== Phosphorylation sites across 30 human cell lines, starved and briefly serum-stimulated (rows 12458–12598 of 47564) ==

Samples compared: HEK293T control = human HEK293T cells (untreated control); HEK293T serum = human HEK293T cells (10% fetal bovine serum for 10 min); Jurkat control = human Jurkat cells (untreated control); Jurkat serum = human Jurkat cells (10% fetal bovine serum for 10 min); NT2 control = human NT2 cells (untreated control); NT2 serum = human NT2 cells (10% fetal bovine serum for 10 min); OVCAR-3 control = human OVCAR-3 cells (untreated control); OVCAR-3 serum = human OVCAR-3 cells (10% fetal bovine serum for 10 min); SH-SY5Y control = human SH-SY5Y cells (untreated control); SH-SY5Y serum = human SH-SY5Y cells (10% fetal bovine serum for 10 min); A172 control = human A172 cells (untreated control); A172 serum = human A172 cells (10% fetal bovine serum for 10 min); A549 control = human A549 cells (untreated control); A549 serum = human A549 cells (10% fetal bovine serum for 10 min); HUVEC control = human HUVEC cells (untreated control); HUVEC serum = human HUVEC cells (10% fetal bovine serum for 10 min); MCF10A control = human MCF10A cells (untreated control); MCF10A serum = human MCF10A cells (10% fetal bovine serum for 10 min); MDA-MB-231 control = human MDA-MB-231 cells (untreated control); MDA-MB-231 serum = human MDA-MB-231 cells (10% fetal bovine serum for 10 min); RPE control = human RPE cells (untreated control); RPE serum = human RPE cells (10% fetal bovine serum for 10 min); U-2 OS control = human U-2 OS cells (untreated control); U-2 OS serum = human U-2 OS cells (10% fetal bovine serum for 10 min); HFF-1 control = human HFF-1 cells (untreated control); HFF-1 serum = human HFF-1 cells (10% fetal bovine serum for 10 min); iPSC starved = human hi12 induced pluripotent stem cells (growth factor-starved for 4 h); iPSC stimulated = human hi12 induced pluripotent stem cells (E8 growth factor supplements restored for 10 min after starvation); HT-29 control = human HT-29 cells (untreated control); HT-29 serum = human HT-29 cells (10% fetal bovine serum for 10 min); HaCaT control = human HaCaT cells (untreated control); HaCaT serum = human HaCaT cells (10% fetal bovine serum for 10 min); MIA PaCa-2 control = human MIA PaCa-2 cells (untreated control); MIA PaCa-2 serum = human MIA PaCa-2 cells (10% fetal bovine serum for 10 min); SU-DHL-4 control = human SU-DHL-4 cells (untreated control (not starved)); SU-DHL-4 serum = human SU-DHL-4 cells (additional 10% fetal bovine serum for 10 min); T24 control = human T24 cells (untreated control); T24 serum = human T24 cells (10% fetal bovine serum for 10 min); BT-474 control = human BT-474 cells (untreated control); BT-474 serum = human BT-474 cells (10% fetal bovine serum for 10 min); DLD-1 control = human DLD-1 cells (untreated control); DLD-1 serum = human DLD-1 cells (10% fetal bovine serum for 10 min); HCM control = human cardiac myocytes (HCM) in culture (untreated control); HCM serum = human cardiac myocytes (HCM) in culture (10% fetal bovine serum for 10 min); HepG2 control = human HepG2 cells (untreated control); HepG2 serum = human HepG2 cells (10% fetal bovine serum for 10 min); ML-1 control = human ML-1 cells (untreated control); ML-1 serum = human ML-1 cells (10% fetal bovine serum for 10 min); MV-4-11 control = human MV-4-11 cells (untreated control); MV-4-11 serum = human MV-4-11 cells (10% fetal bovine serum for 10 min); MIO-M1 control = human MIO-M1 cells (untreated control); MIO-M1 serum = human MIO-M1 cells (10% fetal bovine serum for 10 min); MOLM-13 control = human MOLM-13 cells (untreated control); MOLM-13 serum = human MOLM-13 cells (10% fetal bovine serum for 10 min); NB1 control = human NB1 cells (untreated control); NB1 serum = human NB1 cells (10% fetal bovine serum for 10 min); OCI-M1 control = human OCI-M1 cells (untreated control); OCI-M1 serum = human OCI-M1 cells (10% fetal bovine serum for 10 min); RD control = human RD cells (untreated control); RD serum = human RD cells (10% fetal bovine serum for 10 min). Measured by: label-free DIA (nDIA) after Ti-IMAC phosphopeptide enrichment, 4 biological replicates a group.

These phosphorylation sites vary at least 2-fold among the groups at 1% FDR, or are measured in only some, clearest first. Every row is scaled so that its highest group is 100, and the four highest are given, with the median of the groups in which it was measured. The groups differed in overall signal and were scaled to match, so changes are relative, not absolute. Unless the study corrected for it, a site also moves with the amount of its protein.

gene,site,accession,protein_name,levels
SPECC1,S863,Q5M775,Cytospin-B,"RPE control (100), A549 control (86), MIO-M1 control (66), A549 serum (63), median of 48 (13)"
ITPR3,S1832,Q14573,"Inositol 1,4,5-trisphosphate-gated calcium channel ITPR3","MCF10A control (100), MCF10A serum (86), RPE serum (69), MIA PaCa-2 serum (43), median of 52 (8)"
ATL3,S535,Q6DD88,Atlastin-3,"MCF10A control (100), T24 control (90), MCF10A serum (83), T24 serum (73), median of 50 (13)"
FAM120A,T991,Q9NZB2,Constitutive coactivator of PPAR-gamma-like protein 1,"MIO-M1 control (100), MIO-M1 serum (89), DLD-1 serum (72), ML-1 serum (69), median of 54 (32)"
PEA15,S43,Q15121,Astrocytic phosphoprotein PEA-15,"A172 serum (100), A172 control (58), HUVEC serum (55), HUVEC control (32), median of 32 (6)"
BRD4,S1100,O60885,Bromodomain-containing protein 4,"RD control (100), RD serum (74), MIO-M1 serum (60), SU-DHL-4 control (56), median of 58 (21)"
MTOR,S1261,P42345,Serine/threonine-protein kinase mTOR,"HFF-1 serum (100), HFF-1 control (92), Jurkat control (70), MV-4-11 control (66), median of 52 (18)"
PRR36,S251,Q9H6K5,Proline-rich protein 36,"SH-SY5Y serum (100), NB1 control (83), SH-SY5Y control (82), NB1 serum (60), median of 18 (40)"
CLASRP,S101,Q8N2M8,CLK4-associating serine/arginine rich protein,"Jurkat serum (100), OCI-M1 control (93), OCI-M1 serum (86), Jurkat control (72), median of 54 (21)"
RICTOR,T1332,Q6R327,Rapamycin-insensitive companion of mTOR,"ML-1 control (100), ML-1 serum (79), A549 control (46), MIO-M1 control (43), median of 54 (13)"
ZBTB11,S511,O95625,Zinc finger and BTB domain-containing protein 11,"DLD-1 serum (100), MIA PaCa-2 serum (71), BT-474 serum (68), HCM serum (62), median of 58 (11)"
NDEL1,S344,Q9GZM8,Nuclear distribution protein nudE-like 1,"A172 control (100), A172 serum (91), HCM serum (80), HCM control (72), median of 58 (15)"
ETV3,S315,P41162,ETS translocation variant 3,"HT-29 serum (100), RD control (88), MCF10A control (84), HT-29 control (80), median of 48 (11)"
SPATS2L,S526,Q9NUQ6,SPATS2-like protein,"RD serum (100), MDA-MB-231 serum (98), RD control (90), HCM control (68), median of 46 (15)"
CLASP2,S596,O75122,CLIP-associating protein 2,"Jurkat serum (100), MOLM-13 control (87), SU-DHL-4 serum (78), MOLM-13 serum (77), median of 60 (40)"
PXN,S230,P49023,Paxillin,"HFF-1 serum (100), RPE serum (65), T24 serum (37), HUVEC serum (34), median of 28 (11)"
SLX4,S1206,Q8IY92,Structure-specific endonuclease subunit SLX4,"MOLM-13 control (100), MV-4-11 serum (97), MOLM-13 serum (80), MV-4-11 control (78), median of 50 (11)"
GAB1,S683,Q13480,GRB2-associated-binding protein 1,"HCM serum (100), HEK293T serum (50), RPE serum (46), T24 serum (42), median of 38 (10)"
ZC3H4,S904,Q9UPT8,Zinc finger CCCH domain-containing protein 4,"SH-SY5Y control (100), SH-SY5Y serum (87), T24 control (68), BT-474 serum (65), median of 32 (36)"
SPICE1,S800,Q8N0Z3,Spindle and centriole-associated protein 1,"Jurkat control (100), Jurkat serum (93), OVCAR-3 control (90), OVCAR-3 serum (89), median of 48 (21)"
SLC25A5,S276,P05141,ADP/ATP translocase 2,"ML-1 control (100), ML-1 serum (82), MV-4-11 serum (67), BT-474 serum (59), median of 32 (18)"
CHD1L,S591,Q86WJ1,Chromodomain-helicase-DNA-binding protein 1-like,"MOLM-13 serum (100), MOLM-13 control (89), SU-DHL-4 control (33), HepG2 control (31), median of 28 (3)"
EML4,T897,Q9HC35,Echinoderm microtubule-associated protein-like 4,"RD serum (100), SH-SY5Y serum (74), RD control (65), HepG2 control (56), median of 52 (14)"
AMOTL1,S720,Q8IY63,Angiomotin-like protein 1,"MCF10A control (100), HCM control (100), HFF-1 control (100), BT-474 serum (90), median of 48 (29)"
NOS3,S1177,P29474,Nitric oxide synthase 3,"HUVEC control (100), HUVEC serum (54), HepG2 serum (9), HepG2 control (8), median of 8 (2)"
C2CD3,S1595,Q4AC94,C2 domain-containing protein 3,"A172 control (100), OCI-M1 control (90), Jurkat control (73), OCI-M1 serum (60), median of 52 (13)"
PPP1R12A,S695,O14974,Protein phosphatase 1 regulatory subunit 12A,"MIO-M1 serum (100), ML-1 serum (86), HCM serum (76), HFF-1 serum (63), median of 28 (7)"
MDC1,S513,Q14676,Mediator of DNA damage checkpoint protein 1,"U-2 OS control (100), SH-SY5Y serum (92), RD control (83), SH-SY5Y control (79), median of 46 (15)"
TRERF1,S689,Q96PN7,Transcriptional-regulating factor 1,"MIA PaCa-2 serum (100), MCF10A control (79), MIA PaCa-2 control (78), MCF10A serum (77), median of 42 (19)"
DISP2,S1151,A7MBM2,Protein dispatched homolog 2,"ML-1 serum (100), ML-1 control (89), NB1 serum (60), HaCaT serum (52), median of 32 (6)"
ATRX,S729,P46100,Transcriptional regulator ATRX,"SH-SY5Y serum (100), iPSC stimulated (73), SH-SY5Y control (66), RPE serum (58), median of 52 (21)"
HIRIP3,S125,Q9BW71,HIRA-interacting protein 3,"Jurkat control (100), SH-SY5Y control (77), T24 control (70), HEK293T control (68), median of 60 (22)"
ANKRD33B,S405,A6NCL7,Ankyrin repeat domain-containing protein 33B,"OVCAR-3 control (100), OVCAR-3 serum (87), HFF-1 serum (77), HFF-1 control (71), median of 30 (12)"
PDCD4,S457,Q53EL6,Programmed cell death protein 4,"HaCaT serum (100), MIA PaCa-2 serum (62), T24 serum (62), SU-DHL-4 serum (58), median of 60 (8)"
GAPVD1,S914,Q14C86,GTPase-activating protein and VPS9 domain-containing protein 1,"SU-DHL-4 control (100), SU-DHL-4 serum (88), HUVEC serum (38), HUVEC control (33), median of 60 (9)"
BMP2K,S1076,Q9NSY1,BMP-2-inducible protein kinase,"OCI-M1 control (100), OCI-M1 serum (93), HFF-1 control (36), HCM control (34), median of 60 (7)"
NUMA1,S1969,Q14980,Nuclear mitotic apparatus protein 1,"HFF-1 serum (100), T24 serum (91), MIO-M1 serum (91), RPE serum (81), median of 60 (17)"
MIGA2,S224,Q7L4E1,Mitoguardin 2,"HaCaT control (100), BT-474 control (91), BT-474 serum (84), HaCaT serum (83), median of 56 (11)"
CENPF,S1248,P49454,Centromere protein F,"SH-SY5Y serum (100), BT-474 serum (89), NB1 serum (80), NT2 serum (78), median of 38 (31)"
SH2B1,S88,Q9NRF2,SH2B adapter protein 1,"MIO-M1 serum (100), RPE serum (70), ML-1 serum (67), HepG2 serum (61), median of 46 (16)"
PAPOLG,S599,Q9BWT3,Poly(A) polymerase gamma,"Jurkat control (100), Jurkat serum (90), NT2 control (83), NT2 serum (81), median of 52 (10)"
FAM193A,S393,P78312,Protein FAM193A,"MV-4-11 serum (100), MV-4-11 control (100), RD control (90), Jurkat serum (78), median of 58 (15)"
NUCB2,S124,P80303,Nucleobindin-2,"HCM control (100), HCM serum (97), RPE control (83), HFF-1 control (73), median of 38 (9)"
AMOTL2,S166,Q9Y2J4,Angiomotin-like protein 2,"MIA PaCa-2 serum (100), OVCAR-3 control (92), MIA PaCa-2 control (88), HT-29 control (72), median of 48 (24)"
TRAPPC2,S119,P0DI81,Trafficking protein particle complex subunit 2,"OCI-M1 control (100), A172 control (96), OCI-M1 serum (94), A172 serum (93), median of 58 (21)"
DCAF1,S1328,Q9Y4B6,DDB1- and CUL4-associated factor 1,"SU-DHL-4 control (100), SU-DHL-4 serum (75), SH-SY5Y serum (51), OVCAR-3 control (50), median of 48 (19)"
LSM11,S21,P83369,U7 snRNA-associated Sm-like protein LSm11,"HEK293T control (100), SU-DHL-4 control (77), SU-DHL-4 serum (71), HEK293T serum (64), median of 56 (14)"
RPS6KA2,S679,Q15349,Ribosomal protein S6 kinase alpha-2,"RPE serum (100), HCM serum (21), RPE control (8), HCM control (3), median of 16 (<1)"
ITFG2,S104,Q969R8,KICSTOR complex protein ITFG2,"MV-4-11 serum (100), MV-4-11 control (99), HaCaT serum (88), Jurkat control (78), median of 22 (21)"
MKI67,T1017,P46013,Proliferation marker protein Ki-67,"DLD-1 control (100), DLD-1 serum (97), NB1 control (96), HaCaT control (92), median of 56 (21)"
FRMD4A,S727,Q9P2Q2,FERM domain-containing protein 4A,"RPE serum (100), A172 serum (88), HUVEC serum (77), RPE control (77), median of 34 (18)"
EZR,S366,P15311,Ezrin,"OVCAR-3 serum (100), OVCAR-3 control (86), HaCaT serum (44), HaCaT control (33), median of 26 (6)"
CDK12,S274,Q9NYV4,Cyclin-dependent kinase 12,"HEK293T control (100), SU-DHL-4 serum (95), HaCaT control (91), SU-DHL-4 control (84), median of 60 (31)"
VAMP3,S44,Q15836,Vesicle-associated membrane protein 3,"DLD-1 serum (100), OCI-M1 serum (83), MCF10A serum (80), RPE serum (78), median of 58 (21)"
CDK12,S276,Q9NYV4,Cyclin-dependent kinase 12,"HEK293T control (100), SU-DHL-4 serum (95), HaCaT control (91), SU-DHL-4 control (84), median of 60 (31)"
ARFGEF3,S1676,Q5TH69,Brefeldin A-inhibited guanine nucleotide-exchange protein 3,"RD control (100), RD serum (77), iPSC starved (10), BT-474 control (9), median of 14 (2)"
INO80E,S98,Q8NBZ0,INO80 complex subunit E,"SU-DHL-4 control (100), T24 control (100), DLD-1 control (92), MV-4-11 control (77), median of 58 (29)"
KIF1B,S1416,O60333,Kinesin-like protein KIF1B,"OVCAR-3 control (100), OVCAR-3 serum (91), DLD-1 control (44), T24 control (27), median of 40 (11)"
SCRIB,S741,Q14160,Protein scribble homolog,"HCM serum (100), HT-29 serum (42), HCM control (36), HaCaT serum (32), median of 52 (10)"
TTC7B,S160,Q86TV6,Tetratricopeptide repeat protein 7B,"HUVEC control (100), HUVEC serum (89), HFF-1 control (81), HFF-1 serum (61), median of 52 (22)"
CNTRL,S2202,Q7Z7A1,Centriolin,"SU-DHL-4 serum (100), SU-DHL-4 control (62), MOLM-13 serum (32), MOLM-13 control (27), median of 40 (4)"
PRAG1,S148,Q86YV5,Inactive tyrosine-protein kinase PRAG1,"SU-DHL-4 control (100), SU-DHL-4 serum (93), HT-29 serum (49), MIA PaCa-2 serum (49), median of 44 (19)"
PHF10,S327,Q8WUB8,PHD finger protein 10,"Jurkat serum (100), U-2 OS serum (87), MOLM-13 control (76), MV-4-11 control (70), median of 44 (20)"
PSMD3,S418,O43242,26S proteasome non-ATPase regulatory subunit 3,"BT-474 serum (100), BT-474 control (83), HCM control (80), MCF10A control (79), median of 48 (20)"
KANSL1,S994,Q7Z3B3,KAT8 regulatory NSL complex subunit 1,"HepG2 serum (100), Jurkat control (90), Jurkat serum (87), HepG2 control (76), median of 50 (20)"
IRF3,S173,Q14653,Interferon regulatory factor 3,"HCM serum (100), HCM control (99), ML-1 serum (79), ML-1 control (59), median of 14 (18)"
TNKS1BP1,S178,Q9C0C2,182 kDa tankyrase-1-binding protein,"BT-474 control (100), BT-474 serum (98), HaCaT control (71), HCM serum (57), median of 60 (23)"
SGIP1,T457,Q9BQI5,SH3-containing GRB2-like protein 3-interacting protein 1,"HFF-1 control (100), HFF-1 serum (82), HUVEC serum (23), ML-1 serum (20), median of 18 (14)"
SGIP1,S467,Q9BQI5,SH3-containing GRB2-like protein 3-interacting protein 1,"HFF-1 control (100), HFF-1 serum (82), HUVEC serum (23), ML-1 serum (20), median of 18 (14)"
CCDC61,S334,Q9Y6R9,Centrosomal protein CCDC61,"MOLM-13 control (100), MV-4-11 control (96), MOLM-13 serum (80), MV-4-11 serum (73), median of 58 (16)"
GJA1,S325,P17302,Gap junction alpha-1 protein,"iPSC stimulated (100), iPSC starved (78), RPE control (32), RPE serum (28), median of 18 (14)"
ZBTB4,S715,Q9P1Z0,Zinc finger and BTB domain-containing protein 4,"RPE control (100), HaCaT control (87), HFF-1 control (79), HaCaT serum (76), median of 56 (12)"
SRRM2,S1539,Q9UQ35,Serine/arginine repetitive matrix protein 2,"NT2 control (100), MIA PaCa-2 control (90), MIA PaCa-2 serum (84), NT2 serum (83), median of 54 (43)"
ZFC3H1,S953,O60293,Zinc finger C3H1 domain-containing protein,"NT2 control (100), SU-DHL-4 control (82), OVCAR-3 control (78), HaCaT control (71), median of 26 (25)"
MARCHF7,S288,Q9H992,E3 ubiquitin-protein ligase MARCHF7,"HCM control (100), HCM serum (91), MIO-M1 serum (53), MDA-MB-231 serum (48), median of 44 (21)"
SEMA6A,T757,Q9H2E6,Semaphorin-6A,"NT2 serum (100), NT2 control (53), iPSC stimulated (37), iPSC starved (37), median of 10 (<1)"
GPSM2,S565,P81274,G-protein-signaling modulator 2,"MIO-M1 serum (100), HaCaT serum (39), HaCaT control (31), MIO-M1 control (27), median of 34 (10)"
ARHGEF12,S41,Q9NZN5,Rho guanine nucleotide exchange factor 12,"HCM serum (100), HCM control (63), RPE serum (55), HFF-1 serum (47), median of 52 (13)"
SUPT7L,S334,O94864,STAGA complex 65 subunit gamma,"NB1 control (100), NB1 serum (94), SH-SY5Y serum (62), MV-4-11 serum (62), median of 52 (20)"
LRSAM1,S494,Q6UWE0,E3 ubiquitin-protein ligase LRSAM1,"HUVEC serum (100), HUVEC control (99), OVCAR-3 serum (59), MOLM-13 serum (48), median of 44 (12)"
BCL9,T315,O00512,B-cell CLL/lymphoma 9 protein,"RD serum (100), RD control (100), NB1 control (97), NB1 serum (95), median of 60 (29)"
ANKRD34B,S502,A5PLL1,Ankyrin repeat domain-containing protein 34B,"OVCAR-3 control (100), OVCAR-3 serum (86), HEK293T control (<1), ML-1 serum (<1), median of 8 (<1)"
PCNT,S1814,O95613,Pericentrin,"MOLM-13 serum (100), T24 control (95), MDA-MB-231 serum (90), MIO-M1 serum (87), median of 58 (16)"
PDAP1,T18,Q13442,28 kDa heat- and acid-stable phosphoprotein,"HCM control (100), HCM serum (77), MIO-M1 serum (57), BT-474 control (57), median of 28 (17)"
ZNF814,S87,B7Z6K7,Zinc finger protein 814,"HT-29 control (100), HT-29 serum (95), iPSC starved (84), iPSC stimulated (80), median of 50 (4)"
ARFGAP3,S331,Q9NP61,ADP-ribosylation factor GTPase-activating protein 3,"HUVEC control (100), HUVEC serum (87), HFF-1 control (83), RPE control (67), median of 60 (12)"
DLGAP4,T915,Q9Y2H0,Disks large-associated protein 4,"A172 serum (100), A172 control (94), iPSC stimulated (77), iPSC starved (73), median of 60 (22)"
RRN3,S44,Q9NYV6,RNA polymerase I-specific transcription initiation factor RRN3,"OCI-M1 serum (100), A172 serum (96), MIA PaCa-2 serum (91), HepG2 serum (80), median of 60 (27)"
ZHX1,S202,Q9UKY1,Zinc fingers and homeoboxes protein 1,"HCM serum (100), OCI-M1 control (56), MOLM-13 serum (54), OCI-M1 serum (51), median of 54 (11)"
PCM1,S372,Q15154,Pericentriolar material 1 protein,"RD control (100), HepG2 control (100), HCM control (97), RD serum (93), median of 50 (24)"
MYC,S86,P01106,Myc proto-oncogene protein,"Jurkat serum (100), Jurkat control (100), MV-4-11 control (85), MOLM-13 control (78), median of 24 (19)"
PPP1R12B,S839,O60237,Protein phosphatase 1 regulatory subunit 12B,"HFF-1 serum (100), HCM serum (68), ML-1 serum (67), RPE serum (62), median of 42 (9)"
DCP1A,S373,Q9NPI6,mRNA-decapping enzyme 1A,"HEK293T control (100), HEK293T serum (87), SH-SY5Y control (79), SH-SY5Y serum (72), median of 34 (36)"
MIDEAS,T655,Q6PJG2,Mitotic deacetylase-associated SANT domain protein,"MCF10A serum (100), U-2 OS serum (76), HUVEC serum (72), OVCAR-3 serum (62), median of 60 (24)"
EEIG1,S373,Q5T9C2,Early estrogen-induced gene 1 protein,"BT-474 serum (100), A172 serum (76), BT-474 control (74), OVCAR-3 serum (64), median of 28 (21)"
RAD51AP1,S296,Q96B01,RAD51-associated protein 1,"Jurkat serum (100), NT2 control (64), SU-DHL-4 control (61), SU-DHL-4 serum (57), median of 6 (57)"
VPS13D,S2435,Q5THJ4,Intermembrane lipid transfer protein VPS13D,"NT2 control (100), MIA PaCa-2 serum (91), SU-DHL-4 control (83), T24 control (81), median of 48 (10)"
FOXE1,S308,O00358,Forkhead box protein E1,"ML-1 control (100), ML-1 serum (80), RPE serum (5), RPE control (4), median of 12 (1)"
MICAL3,S1337,Q7RTP6,[F-actin]-monooxygenase MICAL3,"OVCAR-3 control (100), OVCAR-3 serum (100), ML-1 control (67), ML-1 serum (63), median of 58 (17)"
SLC4A7,S84,Q9Y6M7,Sodium bicarbonate cotransporter 3,"MIA PaCa-2 serum (100), MIA PaCa-2 control (89), HUVEC control (75), SU-DHL-4 serum (72), median of 60 (17)"
CDK2,T14,P24941,Cyclin-dependent kinase 2,"MIA PaCa-2 control (100), MIA PaCa-2 serum (94), MDA-MB-231 serum (92), MDA-MB-231 control (82), median of 60 (35)"
MAP7D2,S195,Q96T17,MAP7 domain-containing protein 2,"A549 control (100), A549 serum (92), HEK293T serum (49), HEK293T control (44), median of 14 (35)"
ASAP1,T821,Q9ULH1,"Arf-GAP with SH3 domain, ANK repeat and PH domain-containing protein 1","HFF-1 control (100), RPE control (84), HCM control (81), U-2 OS control (59), median of 26 (23)"
SIK3,T221,Q9Y2K2,Serine/threonine-protein kinase SIK3,"HFF-1 control (100), MIO-M1 control (89), MIO-M1 serum (84), HCM control (82), median of 58 (29)"
PRRT3,S774,Q5FWE3,Proline-rich transmembrane protein 3,"A172 control (100), RPE control (70), A172 serum (61), OVCAR-3 control (41), median of 22 (6)"
AKAP12,S75,Q02952,A-kinase anchor protein 12,"HUVEC serum (100), iPSC stimulated (80), A172 serum (77), HUVEC control (61), median of 28 (16)"
MYCBP2,S3478,O75592,E3 ubiquitin-protein ligase MYCBP2,"HFF-1 serum (100), MCF10A serum (78), HUVEC serum (68), RPE serum (63), median of 60 (19)"
WNK1,S2011,Q9H4A3,Serine/threonine-protein kinase WNK1,"Jurkat serum (100), U-2 OS serum (72), Jurkat control (48), MOLM-13 serum (46), median of 46 (9)"
TRPS1,S1081,Q9UHF7,Zinc finger transcription factor Trps1,"BT-474 serum (100), BT-474 control (77), OVCAR-3 serum (69), OVCAR-3 control (53), median of 36 (11)"
HMGXB4,S497,Q9UGU5,HMG domain-containing protein 4,"NT2 control (100), HEK293T control (94), HEK293T serum (91), NT2 serum (88), median of 60 (38)"
TNKS1BP1,S1552,Q9C0C2,182 kDa tankyrase-1-binding protein,"iPSC stimulated (100), A172 serum (85), A172 control (77), A549 control (73), median of 36 (21)"
ATG2A,S1653,Q2TAZ0,Autophagy-related protein 2 homolog A,"BT-474 serum (100), BT-474 control (96), A172 serum (91), OVCAR-3 control (88), median of 40 (45)"
ESPN,S690,B1AK53,Espin,"HepG2 serum (100), HepG2 control (57), HaCaT serum (13), OVCAR-3 serum (11), median of 10 (9)"
CTNND1,S230,O60716,Catenin delta-1,"MCF10A serum (100), HUVEC serum (74), MCF10A control (58), HaCaT serum (57), median of 52 (21)"
MTHFD1,S318,P11586,"C-1-tetrahydrofolate synthase, cytoplasmic","SU-DHL-4 control (100), NB1 serum (91), SU-DHL-4 serum (82), NB1 control (80), median of 40 (12)"
DDX3X,S594,O00571,ATP-dependent RNA helicase DDX3X,"OVCAR-3 serum (100), HEK293T serum (91), OVCAR-3 control (88), HEK293T control (88), median of 40 (16)"
SESN2,S249,P58004,Sestrin-2,"Jurkat control (100), Jurkat serum (77), HCM serum (59), HaCaT serum (50), median of 36 (10)"
BACH2,S315,Q9BYV9,Transcription regulator protein BACH2,"SU-DHL-4 control (100), SU-DHL-4 serum (83), SH-SY5Y control (4), NB1 control (4), median of 14 (2)"
PRKAR2B,S114,P31323,cAMP-dependent protein kinase type II-beta regulatory subunit,"U-2 OS serum (100), HUVEC serum (95), OCI-M1 serum (88), OCI-M1 control (64), median of 28 (21)"
ITGB4,T973,P16144,Integrin beta-4,"HT-29 control (100), MCF10A control (87), HT-29 serum (51), MCF10A serum (47), median of 22 (14)"
SLC25A5,S42,P05141,ADP/ATP translocase 2,"Jurkat control (100), Jurkat serum (66), ML-1 control (59), ML-1 serum (58), median of 60 (13)"
BBC3,S221,Q96PG8,"Bcl-2-binding component 3, isoforms 3/4","HCM serum (100), U-2 OS serum (81), HT-29 serum (51), U-2 OS control (48), median of 32 (24)"
NCOR1,S2202,O75376,Nuclear receptor corepressor 1,"SH-SY5Y control (100), MV-4-11 control (94), MV-4-11 serum (92), BT-474 control (86), median of 38 (44)"
BCL9L,T957,Q86UU0,B-cell CLL/lymphoma 9-like protein,"U-2 OS serum (100), RPE serum (93), HUVEC serum (86), iPSC stimulated (69), median of 46 (30)"
TDRD3,S345,Q9H7E2,Tudor domain-containing protein 3,"HCM control (100), SH-SY5Y control (82), HCM serum (80), SH-SY5Y serum (56), median of 38 (14)"
HIVEP3,S1433,Q5T1R4,Transcription factor HIVEP3,"SU-DHL-4 control (100), SU-DHL-4 serum (83), ML-1 control (44), MV-4-11 control (37), median of 30 (8)"
NOL6,S289,Q9H6R4,Nucleolar protein 6,"HepG2 serum (100), HepG2 control (100), MOLM-13 serum (80), NT2 control (75), median of 60 (35)"
SUPT16H,S188,Q9Y5B9,FACT complex subunit SPT16,"HaCaT control (100), HepG2 control (98), NT2 control (96), HT-29 serum (93), median of 60 (49)"
SPEN,S1983,Q96T58,Msx2-interacting protein,"HEK293T serum (100), HEK293T control (91), iPSC starved (35), Jurkat serum (34), median of 58 (13)"
NHSL3,T593,Q9P206,NHS-like protein 3,"HT-29 serum (100), HaCaT control (98), HaCaT serum (97), HT-29 control (97), median of 36 (15)"
TASOR2,S1541,Q5VWN6,Protein TASOR 2,"SH-SY5Y control (100), SH-SY5Y serum (86), HEK293T control (80), NT2 control (78), median of 38 (29)"
ARID1A,S1204,O14497,AT-rich interactive domain-containing protein 1A,"MIO-M1 serum (100), SU-DHL-4 serum (94), SH-SY5Y control (89), SH-SY5Y serum (74), median of 36 (30)"
ARHGAP6,S363,O43182,Rho GTPase-activating protein 6,"HCM serum (100), HCM control (93), MIO-M1 serum (6), HFF-1 serum (5), median of 20 (2)"
NRBP1,T431,Q9UHY1,Nuclear receptor-binding protein,"HFF-1 control (100), NB1 serum (92), NB1 control (78), MIO-M1 control (75), median of 54 (20)"
ZMYM4,S1064,Q5VZL5,Zinc finger MYM-type protein 4,"iPSC stimulated (100), iPSC starved (82), NT2 serum (75), HEK293T serum (49), median of 50 (19)"
CHD6,T1923,Q8TD26,Chromodomain-helicase-DNA-binding protein 6,"HFF-1 serum (100), T24 serum (64), iPSC stimulated (63), RPE serum (63), median of 52 (16)"
SYNRG,S772,Q9UMZ2,Synergin gamma,"Jurkat serum (100), Jurkat control (83), SH-SY5Y serum (50), U-2 OS control (39), median of 54 (14)"
HNRNPL,S589,P14866,Heterogeneous nuclear ribonucleoprotein L,"SU-DHL-4 control (100), SU-DHL-4 serum (92), HT-29 serum (76), HT-29 control (71), median of 60 (25)"
PRPF40A,S888,O75400,Pre-mRNA-processing factor 40 homolog A,"MIA PaCa-2 control (100), MIA PaCa-2 serum (77), HaCaT control (64), T24 serum (64), median of 20 (28)"
GCC2,S236,Q8IWJ2,GRIP and coiled-coil domain-containing protein 2,"OVCAR-3 serum (100), OVCAR-3 control (98), SU-DHL-4 control (35), SU-DHL-4 serum (27), median of 32 (5)"
KPNA6,S113,O60684,Importin subunit alpha-7,"HFF-1 control (100), HCM control (68), HFF-1 serum (64), ML-1 serum (63), median of 48 (8)"